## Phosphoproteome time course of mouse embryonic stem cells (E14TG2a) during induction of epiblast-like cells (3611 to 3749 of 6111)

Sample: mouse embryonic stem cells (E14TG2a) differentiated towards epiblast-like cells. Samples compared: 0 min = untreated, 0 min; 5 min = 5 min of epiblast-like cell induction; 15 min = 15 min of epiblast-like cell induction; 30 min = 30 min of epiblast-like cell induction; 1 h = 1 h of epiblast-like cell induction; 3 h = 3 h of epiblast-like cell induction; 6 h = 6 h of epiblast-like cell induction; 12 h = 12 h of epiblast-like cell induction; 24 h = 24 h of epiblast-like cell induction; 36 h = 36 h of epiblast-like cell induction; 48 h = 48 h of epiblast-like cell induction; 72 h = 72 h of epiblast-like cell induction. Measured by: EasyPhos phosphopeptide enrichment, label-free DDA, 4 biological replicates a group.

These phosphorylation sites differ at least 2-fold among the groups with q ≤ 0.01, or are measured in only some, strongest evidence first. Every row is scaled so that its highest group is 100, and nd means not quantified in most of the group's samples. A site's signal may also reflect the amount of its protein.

gene_name	site	accession	name	0 min	5 min	15 min	30 min	1 h	3 h	6 h	12 h	24 h	36 h	48 h	72 h
Huwe1	S1903	Q7TMY8	E3 ubiquitin-protein ligase HUWE1	33	28	49	56	71	61	40	42	54	100	94	71
Usp15	S242	Q8R5H1	Ubiquitin carboxyl-terminal hydrolase 15	47	39	26	39	45	34	48	55	74	100	87	69
Psrc1	S37	Q9D0P7	Proline/serine-rich coiled-coil protein 1	14	21	26	30	57	58	99	64	95	100	54	67
Triobp	S2011	Q99KW3	TRIO and F-actin-binding protein	nd	64	48	100	82	36	nd	31	nd	nd	nd	52
Snx2	S97	Q9CWK8	Sorting nexin-2	26	84	94	78	100	68	67	37	62	47	26	44
Fam117a	S406	Q7TNF9	Protein FAM117A	58	79	100	21	31	nd	19	18	nd	13	nd	nd
Arhgap32	S703	Q811P8	Rho GTPase-activating protein 32	nd	27	nd	38	nd	40	46	81	77	100	63	nd
Zfp532	S293	S4R2I9	Zinc finger protein 532	nd	21	21	21	nd	nd	42	60	49	34	80	100
Rrm2	T33	P11157	Ribonucleoside-diphosphate reductase subunit M2	nd	nd	nd	nd	10	nd	nd	nd	17	100	49	20
Khsrp	T101	Q3U0V1	Far upstream element-binding protein 2	100	72	57	57	24	40	nd	38	19	nd	40	nd
Fnbp1	S302	Q80TY0	Formin-binding protein 1	52	100	76	42	45	43	nd	19	nd	nd	nd	nd
Kat5	S190	Q8CHK4	Histone acetyltransferase KAT5	55	100	78	70	35	20	38	nd	nd	76	nd	31
Ssr3	S105	Q9DCF9	Translocon-associated protein subunit gamma	27	38	98	100	42	43	10	7	15	37	30	nd
Clns1a	S197	Q61189	Methylosome subunit pICln	nd	53	nd	35	26	29	26	44	53	79	100	nd
Mprip	S289	P97434	Myosin phosphatase Rho-interacting protein	23	36	53	61	78	60	45	37	71	100	59	75
Strbp	S466	Q91WM1	Spermatid perinuclear RNA-binding protein	50	60	46	37	27	39	40	nd	65	52	87	100
Irf2bp2	S389	E9Q1P8	Interferon regulatory factor 2-binding protein 2	35	100	55	9	19	nd	nd	nd	18	13	nd	nd
Wdr62	S1255	Q3U3T8	WD repeat-containing protein 62	nd	54	72	86	100	73	43	nd	19	nd	nd	nd
Zranb2	S181	Q9R020	Zinc finger Ran-binding domain-containing protein 2	44	59	73	100	85	60	62	36	67	76	56	53
Zbed3	S218	Q9D0L1	Zinc finger BED domain-containing protein 3	nd	nd	nd	nd	nd	19	nd	nd	63	100	65	69
5031439G07Rik	S289	Q3UE31	Uncharacterized protein KIAA0930 homolog	nd	35	36	43	60	62	37	29	41	42	54	100
Vps26b	S334	Q8C0E2	Vacuolar protein sorting-associated protein 26B	53	100	75	70	35	31	41	38	39	49	55	62
Tpx2	T369	A2APB8	Targeting protein for Xklp2	70	82	77	36	54	65	100	50	86	91	60	72
L1td1	S323	Q587J6	LINE-1 type transposase domain-containing protein 1	29	31	32	30	27	22	24	nd	75	nd	55	100
Mavs	S179	Q8VCF0	Mitochondrial antiviral-signaling protein	68	71	96	75	100	65	57	22	nd	nd	nd	nd
Fbxo42	S427	Q6PDJ6	F-box only protein 42	72	89	75	100	87	51	52	86	97	79	59	39
Msl1	S127	Q6PDM1	Male-specific lethal 1 homolog	100	82	71	59	54	63	59	50	36	28	29	47
Sntb2	S62 and/or S66	Q61235	Beta-2-syntrophin	nd	50	70	100	96	75	73	64	89	37	nd	nd
Fam117a	S213	Q7TNF9	Protein FAM117A	100	86	60	82	72	62	42	61	63	41	29	31
Rmdn3	S46	Q3UJU9	Regulator of microtubule dynamics protein 3	100	96	87	68	54	52	30	25	33	47	63	42
Dock11	S158	A2AF47	Dedicator of cytokinesis protein 11	50	59	46	47	33	33	40	36	37	69	74	100
Riok3	S512	Q9DBU3	Serine/threonine-protein kinase RIO3	48	46	31	29	38	46	39	45	38	67	100	91
Fos	S374	P01101	Protein c-Fos	nd	nd	11	19	100	14	nd	nd	nd	nd	nd	nd
Nolc1	S625	E9Q5C9	Nucleolar and coiled-body phosphoprotein 1	34	42	47	31	30	40	41	42	71	100	75	90
Chd8	S552	Q09XV5	Chromodomain-helicase-DNA-binding protein 8	50	39	34	31	26	51	64	100	66	67	85	71
Alpk3	S1169	Q924C5	Alpha-protein kinase 3	22	68	66	68	90	100	64	33	23	nd	nd	nd
Trim33	S818 and/or T830	Q99PP7	E3 ubiquitin-protein ligase TRIM33	31	23	24	nd	nd	nd	55	59	nd	nd	100	89
Srbd1	S951	Q497V5	S1 RNA-binding domain-containing protein 1	39	36	48	nd	30	47	56	39	66	100	56	69
Phf10	S55	Q9D8M7	PHD finger protein 10	26	22	21	30	22	31	nd	20	33	26	100	91
Hmmr	S65	Q00547	Hyaluronan mediated motility receptor	38	78	100	nd	32	30	30	19	74	48	nd	nd
Nhsl1	S717	Q8CAF4	NHS-like protein 1	86	100	75	51	34	21	20	nd	nd	nd	nd	nd
Spata2	S227	Q8K004	Spermatogenesis-associated protein 2	nd	54	46	57	69	55	nd	27	nd	100	nd	nd
Zfyve16	S310	Q80U44	Zinc finger FYVE domain-containing protein 16	nd	65	84	92	100	91	nd	28	nd	37	52	55
Plekhh1	S567	Q80TI1	Pleckstrin homology domain-containing family H member 1	nd	nd	nd	28	63	90	96	100	nd	nd	nd	nd
Ice1	S1677 and/or T1685	E9Q286	Little elongation complex subunit 1	100	82	43	nd	nd	18	34	30	34	34	nd	nd
Srrm2	S1338	Q8BTI8	Serine/arginine repetitive matrix protein 2	42	25	59	57	100	92	68	49	43	38	75	100
Lmo7	S1303 and/or S1306	E9PYF4	LIM domain only 7	nd	19	nd	nd	nd	nd	nd	100	63	31	nd	nd
Lig3	S244	P97386	DNA ligase	64	72	73	69	53	39	47	44	47	53	73	100
Clasp2	S535	Q8BRT1	CLIP-associating protein 2	nd	59	41	77	97	100	76	77	57	55	50	65
Map3k3	S166	Q61084	Mitogen-activated protein kinase kinase kinase 3	25	72	76	100	67	40	26	30	41	84	75	39
Ube4b	S105	Q9ES00	Ubiquitin conjugation factor E4 B	72	83	74	55	42	36	33	37	47	96	92	100
Atf7ip	S521	Q7TT18	Activating transcription factor 7-interacting protein 1	nd	33	nd	35	41	37	60	58	83	nd	100	95
Tom1	S208	O88746	Target of Myb1 membrane trafficking protein	46	nd	nd	15	43	24	35	32	59	100	48	100
Grb7	T23	Q03160	Growth factor receptor-bound protein 7	nd	nd	nd	nd	7	nd	nd	12	13	20	62	100
Lmtk2	S1366	Q3TYD6	Serine/threonine-protein kinase LMTK2	74	100	70	46	38	69	17	53	29	58	35	26
Znf106	T1418	O88466	Zinc finger protein 106	54	21	33	62	49	49	54	38	40	44	61	100
Utp20	S1733	Q5XG71	Small subunit processome component 20 homolog	nd	27	42	24	20	41	48	40	40	22	69	100
Map3k1	S518	P53349	Mitogen-activated protein kinase kinase kinase 1	55	66	82	72	100	75	57	36	41	34	31	38
Zfc3h1	S956	B2RT41	Zinc finger, C3H1-type containing	43	52	43	35	54	57	72	86	84	61	84	100
Topbp1	S862	Q6ZQF0	DNA topoisomerase 2-binding protein 1	83	56	65	39	37	25	62	34	88	100	68	79
Topbp1	S863	Q6ZQF0	DNA topoisomerase 2-binding protein 1	83	56	65	39	37	25	62	34	88	100	68	79
C2cd5	S307	Q7TPS5	C2 domain-containing protein 5	100	48	29	38	34	33	25	29	48	18	nd	19
Ctnnd1	S346	P30999	Catenin delta-1	68	45	33	38	41	45	62	86	76	100	81	86
Mast4	S1382	Q811L6	Microtubule-associated serine/threonine-protein kinase 4	88	31	42	40	61	100	84	77	44	26	27	31
Mybbp1a	S6	Q7TPV4	Myb-binding protein 1A	17	33	37	57	39	100	66	92	77	85	74	40
Ttc7b	S160	E9Q6P5	Tetratricopeptide repeat protein 7B	59	100	83	87	89	74	63	69	56	44	37	35
R3hdm1	S299 and/or S302	E9Q9Q2	R3H domain containing 1	nd	53	78	100	89	33	nd	nd	nd	nd	24	nd
Taok3	S324	Q8BYC6	Serine/threonine-protein kinase TAO3	51	30	51	60	60	64	37	nd	nd	20	nd	100
Ccdc88c	S1856	Q6VGS5	Protein Daple	100	88	52	nd	16	49	44	94	57	71	52	35
Gtse1	S139	Q8R080	G2 and S phase-expressed protein 1	42	61	70	43	25	35	43	100	99	90	38	27
Stag1	S1065	Q9D3E6	Cohesin subunit SA-1	100	36	34	45	nd	89	79	nd	30	nd	19	nd
Mllt1	S261	Q9ERL0	Btk-PH-domain binding protein	19	39	29	80	87	73	67	58	66	54	100	70
Mis18bp1	S890	Q80WQ8	Mis18-binding protein 1	nd	26	32	100	67	45	26	19	22	nd	nd	17
Kdm2b	S952	Q6P1G2	Lysine-specific demethylase 2B	26	22	33	41	42	34	27	82	100	56	38	44
Crtc2	S90	Q3U182	CREB-regulated transcription coactivator 2	26	87	74	100	77	54	44	22	32	42	21	26
Anapc1	S372	P53995	Anaphase-promoting complex subunit 1	51	31	52	26	44	81	100	71	70	96	62	67
Scaf4	S1177	Q7TSH6	SR-related and CTD-associated factor 4	nd	29	26	41	nd	nd	63	66	100	86	98	87
Tacc2	S510	Q9JJG0	Transforming acidic coiled-coil-containing protein 2	100	70	70	93	94	95	90	68	51	43	60	86
Afdn	S1173	Q9QZQ1	Afadin	37	34	36	41	53	56	55	60	60	59	78	100
Tbc1d17	S613	Q8BYH7	TBC1 domain family member 17	20	88	100	74	28	40	38	56	69	63	47	47
Gtpbp1	S580	O08582	GTP-binding protein 1	55	44	43	40	25	26	38	42	61	68	100	71
Brwd1	T1853	Q921C3	Bromodomain and WD repeat-containing protein 1	69	47	47	47	69	100	100	73	34	36	27	27
Cdca2	S296	Q14B71	Cell division cycle-associated protein 2	22	21	nd	25	30	44	29	71	84	100	70	26
Hacd3	S114	Q8K2C9	Very-long-chain (3R)-3-hydroxyacyl-CoA dehydratase 3	100	85	80	67	56	63	60	65	46	35	48	41
Fhod1	S370	Q6P9Q4	FH1/FH2 domain-containing protein 1	61	61	61	65	70	65	60	94	100	65	42	31
Sall4	S473 and/or S474 and/or S476	Q8BX22	Sal-like protein 4	32	100	97	25	24	39	33	23	22	50	22	69
Bag3	S360	Q9JLV1	BAG family molecular chaperone regulator 3	68	70	78	68	83	100	86	82	62	49	41	25
Sec31a	S801	Q3UPL0	Protein transport protein Sec31A	37	59	100	96	77	63	65	47	79	66	32	26
Nasp	S617	Q99MD9	Nuclear autoantigenic sperm protein	55	49	39	51	51	43	54	54	53	50	95	100
Tnks1bp1	S1611	P58871	182 kDa tankyrase-1-binding protein	61	50	54	61	65	74	75	66	41	32	53	100
Spin1	S124	Q61142	Spindlin-1	nd	nd	nd	nd	nd	nd	21	36	70	100	nd	nd
Cct6a	S205	P80317	T-complex protein 1 subunit zeta	39	36	37	40	41	35	30	38	39	44	59	100
Tjp2	S127 and/or S130 and/or Y132	Q9Z0U1	Tight junction protein 2	nd	nd	nd	nd	nd	18	nd	nd	34	54	46	100
E2f4	T14	Q8R0K9	Transcription factor E2F4	45	33	26	25	nd	nd	nd	45	94	100	76	nd
Riok2	S478	Q9CQS5	Serine/threonine-protein kinase RIO2	20	33	31	47	46	40	57	68	53	85	100	79
Bcl9l	S21 and/or S25	Q67FY2	B-cell CLL/lymphoma 9-like protein	49	84	81	100	88	78	70	58	45	55	42	27
Nasp	S234	Q99MD9	Nuclear autoantigenic sperm protein	nd	25	nd	24	23	34	45	40	59	100	87	81
Pum2	T174 and/or S177	Q80U58	Pumilio homolog 2	nd	35	32	26	49	79	71	100	80	nd	86	86
Mtcl1	S1724	Q3UHU5	Microtubule cross-linking factor 1	61	54	40	37	43	38	30	44	100	73	49	16
Foxo1	S326	Q9R1E0	Forkhead box protein O1	nd	12	nd	nd	nd	nd	57	100	86	60	67	48
Raf1	S642	Q99N57	RAF proto-oncogene serine/threonine-protein kinase	18	53	69	100	73	35	26	23	28	33	16	18
Arhgef12	S341	Q8R4H2	Rho guanine nucleotide exchange factor 12	44	67	71	100	75	48	42	nd	30	30	nd	nd
Skt	S474	A2AQ25	Sickle tail protein	22	44	53	49	37	47	59	94	100	85	50	28
Rif1	S1538	Q6PR54	Telomere-associated protein RIF1	66	49	57	74	62	60	70	100	74	58	60	39
Kif13b	S1409	E9Q4K7	Kinesin-like protein	41	82	57	86	87	95	86	100	80	50	65	37
Slc7a1	S453	Q09143	High affinity cationic amino acid transporter 1	50	63	60	71	79	100	71	49	50	39	18	37
Pdlim5	S137	Q8CI51	PDZ and LIM domain protein 5	nd	100	80	37	42	nd	nd	33	54	55	27	nd
Tanc1	S1611	Q0VGY8	Protein TANC1	84	100	80	30	nd	nd	26	nd	42	nd	nd	nd
Ndrg1	T328	Q62433	Protein NDRG1	100	nd	34	43	56	93	44	57	84	52	35	22
Arvcf	S205	P98203	Splicing regulator ARVCF	95	100	69	47	34	38	55	90	90	nd	51	41
Kif20b	S496 and/or S501	Q80WE4	Kinesin-like protein KIF20B	nd	nd	nd	nd	nd	nd	37	45	62	100	29	nd
Tanc1	S1462	Q0VGY8	Protein TANC1	80	56	52	63	44	79	nd	100	88	59	51	32
Rasal2	S239	E9PW37	RAS protein activator like 2	nd	16	27	24	23	48	nd	59	nd	100	84	30
Niban1	S690	Q3UW53	Protein Niban 1	nd	63	100	89	56	25	32	31	24	nd	nd	nd
Sltm	S93	Q8CH25	SAFB-like transcription modulator	60	53	53	68	74	58	53	61	43	16	65	100
Ubap2l	S487	Q80X50	Ubiquitin-associated protein 2-like	55	29	34	37	39	65	63	90	56	60	88	100
Prrc2c	S904	Q3TLH4	Protein PRRC2C	19	16	18	28	29	62	43	100	59	67	53	25
Nfatc4	S213 and/or S217	Q8K120	Nuclear factor of activated T-cells, cytoplasmic 4	30	100	76	18	21	32	40	46	36	nd	83	98
Efs	S297	Q64355	Embryonal Fyn-associated substrate	nd	nd	nd	nd	nd	nd	10	15	nd	100	45	14
Hspa4	S816	Q61316	Heat shock 70 kDa protein 4	30	36	34	45	36	26	34	37	32	30	100	63
Paxip1	S223	Q6NZQ4	PAX-interacting protein 1	100	48	97	53	60	62	55	55	27	32	53	16
Bcar1	S643	Q61140	Breast cancer anti-estrogen resistance protein 1	nd	nd	nd	nd	nd	nd	nd	41	90	100	93	89
Kif20b	S504	Q80WE4	Kinesin-like protein KIF20B	nd	nd	nd	nd	nd	nd	45	53	61	100	35	nd
Kidins220	S1578	E9Q9B7	Kinase D-interacting substrate of 220 kDa	39	50	38	45	52	34	nd	64	100	77	57	73
Cct4	S381	P80315	T-complex protein 1 subunit delta	nd	26	31	40	34	28	nd	48	35	68	100	99
Slc11a2	S564 and/or S567	P49282	Natural resistance-associated macrophage protein 2	70	88	59	41	37	58	50	43	nd	nd	20	100
Araf	S186	P04627	Serine/threonine-protein kinase A-Raf	nd	100	75	63	76	29	nd	nd	nd	39	nd	nd
Zdhhc5	S694	Q8VDZ4	Palmitoyltransferase ZDHHC5	39	33	65	56	92	52	100	93	79	85	27	31
Rif1	S1414	Q6PR54	Telomere-associated protein RIF1	20	30	34	nd	48	47	nd	nd	95	80	100	66
Uba2	S548	Q9Z1F9	SUMO-activating enzyme subunit 2	100	91	61	87	80	69	63	64	55	49	54	35
Srek1ip1	S97	Q4V9W2	Protein SREK1IP1	27	92	85	100	99	91	66	67	65	51	40	53
Pcm1	S1317	Q9R0L6	Pericentriolar material 1 protein	100	60	52	40	38	nd	34	30	nd	77	75	nd
Rnf40	S584 and/or S585	Q3U319	E3 ubiquitin-protein ligase BRE1B	39	46	49	100	100	69	57	55	39	50	29	28
Smarcad1	S34	Q04692	SWI/SNF-related matrix-associated actin-dependent regulator of chromatin subfamily A containing DEAD/H box 1	45	44	41	49	50	49	54	88	87	100	37	33
Dlg5	S295	E9Q9R9	Disks large homolog 5	100	70	33	36	48	63	79	92	74	53	31	28
Kif20b	S1644	Q80WE4	Kinesin-like protein KIF20B	52	37	18	27	nd	nd	67	76	100	97	nd	51
Gtse1	S315	Q8R080	G2 and S phase-expressed protein 1	52	46	30	18	24	27	76	69	100	51	25	nd
Ercc6l	S859	Q8BHK9	DNA excision repair protein ERCC-6-like	30	39	47	nd	38	43	53	38	55	100	68	58
Chd8	S2220	Q09XV5	Chromodomain-helicase-DNA-binding protein 8	36	40	47	35	28	32	38	49	56	38	81	100